Title: Oxidized phospholipids in human MDA-MB-231 breast cancer cells treated with the GPX4 inhibitor RSL3, with and without Zeb1 knockdown

RSL3 inhibits glutathione peroxidase 4 (GPX4), the enzyme that reduces phospholipid hydroperoxides, so blocking it lets polyunsaturated phospholipids oxidize and can trigger ferroptotic cell death. Zeb1 is a transcription factor that drives the epithelial–mesenchymal transition, and the mesenchymal MDA-MB-231 line expresses it highly. Parental cells were followed over a time course after vehicle or RSL3 at two doses. Lines stably carrying a control shRNA or an shRNA against Zeb1 were sampled at the earliest time point only, and oxidized phosphatidylethanolamine, phosphatidylcholine and phosphatidylinositol species were measured by targeted LC-MS/MS.

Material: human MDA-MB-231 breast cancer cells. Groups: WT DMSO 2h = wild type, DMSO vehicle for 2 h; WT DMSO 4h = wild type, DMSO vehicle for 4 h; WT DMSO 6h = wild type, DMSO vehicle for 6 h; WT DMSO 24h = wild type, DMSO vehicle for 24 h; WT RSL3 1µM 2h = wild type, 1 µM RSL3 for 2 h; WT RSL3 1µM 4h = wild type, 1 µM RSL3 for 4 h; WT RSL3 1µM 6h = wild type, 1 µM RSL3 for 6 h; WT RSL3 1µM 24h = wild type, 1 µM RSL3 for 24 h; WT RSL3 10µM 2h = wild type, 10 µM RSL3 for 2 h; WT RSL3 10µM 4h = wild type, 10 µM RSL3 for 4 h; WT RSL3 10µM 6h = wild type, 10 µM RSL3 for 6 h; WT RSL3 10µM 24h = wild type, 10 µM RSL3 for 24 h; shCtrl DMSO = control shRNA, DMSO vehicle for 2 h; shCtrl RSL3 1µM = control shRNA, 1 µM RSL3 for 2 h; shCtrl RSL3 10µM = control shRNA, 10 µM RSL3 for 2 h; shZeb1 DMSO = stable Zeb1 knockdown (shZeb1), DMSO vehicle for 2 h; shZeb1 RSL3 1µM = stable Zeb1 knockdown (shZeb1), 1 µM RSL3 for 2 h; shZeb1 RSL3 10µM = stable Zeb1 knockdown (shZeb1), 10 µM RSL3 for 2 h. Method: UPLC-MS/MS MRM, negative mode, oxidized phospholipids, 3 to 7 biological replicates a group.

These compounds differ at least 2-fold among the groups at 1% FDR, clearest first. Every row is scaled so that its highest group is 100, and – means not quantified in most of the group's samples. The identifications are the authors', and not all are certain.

compound	WT DMSO 2h	WT DMSO 4h	WT DMSO 6h	WT DMSO 24h	WT RSL3 1µM 2h	WT RSL3 1µM 4h	WT RSL3 1µM 6h	WT RSL3 1µM 24h	WT RSL3 10µM 2h	WT RSL3 10µM 4h	WT RSL3 10µM 6h	WT RSL3 10µM 24h	shCtrl DMSO	shCtrl RSL3 1µM	shCtrl RSL3 10µM	shZeb1 DMSO	shZeb1 RSL3 1µM	shZeb1 RSL3 10µM
PE 18:1/20:4;O2	22	14	17	16	53	49	28	20	65	45	23	18	50	100	78	2	2	2
PE 18:1/20:4;O3	11	10	6	9	72	100	48	20	91	99	70	4	14	94	88	2	3	6
PE 18:0/20:4;O3	12	6	7	7	89	78	37	14	81	74	45	5	17	100	90	3	3	3
PE 16:0/20:4;O3	6	7	6	6	78	68	30	12	72	61	34	4	14	100	83	2	4	8
PE 18:0/22:4;O3 (tentative)	8	7	4	4	63	59	48	11	65	59	46	7	20	92	100	2	4	4
PE 18:0/22:4;O2 (tentative)	22	16	13	13	73	72	33	13	80	53	25	10	34	100	81	2	3	4
PE 18:1/20:4;O	39	40	41	26	77	99	61	39	92	96	66	31	35	100	74	12	12	17
PE 18:0/20:4;O2	51	61	58	55	71	93	69	44	82	86	59	54	52	100	82	12	12	21
PE 16:0/22:4;O	15	19	16	10	82	44	13	12	71	40	16	6	63	100	81	15	20	25
PE 16:0/20:4;O	38	43	47	29	66	77	60	32	68	63	57	30	52	100	78	21	18	22
PE 18:0/20:4;O	37	34	34	41	82	78	54	35	76	71	55	24	60	100	91	18	22	20
PE 18:0/22:4;O	62	62	72	100	64	49	41	34	56	46	32	24	85	100	92	41	34	37

Phosphatidylethanolamines carrying arachidonoyl (20:4) or adrenoyl (22:4) chains with two or three added oxygens rise within 2–4 h of RSL3 in parental and control-shRNA cells, most of them several-fold, then fall back toward vehicle levels by 24 h, when many cells have likely died. In Zeb1-knockdown cells these species stay low after RSL3 and are already lower than in control cells under vehicle, in line with their reduced polyunsaturated phospholipid content.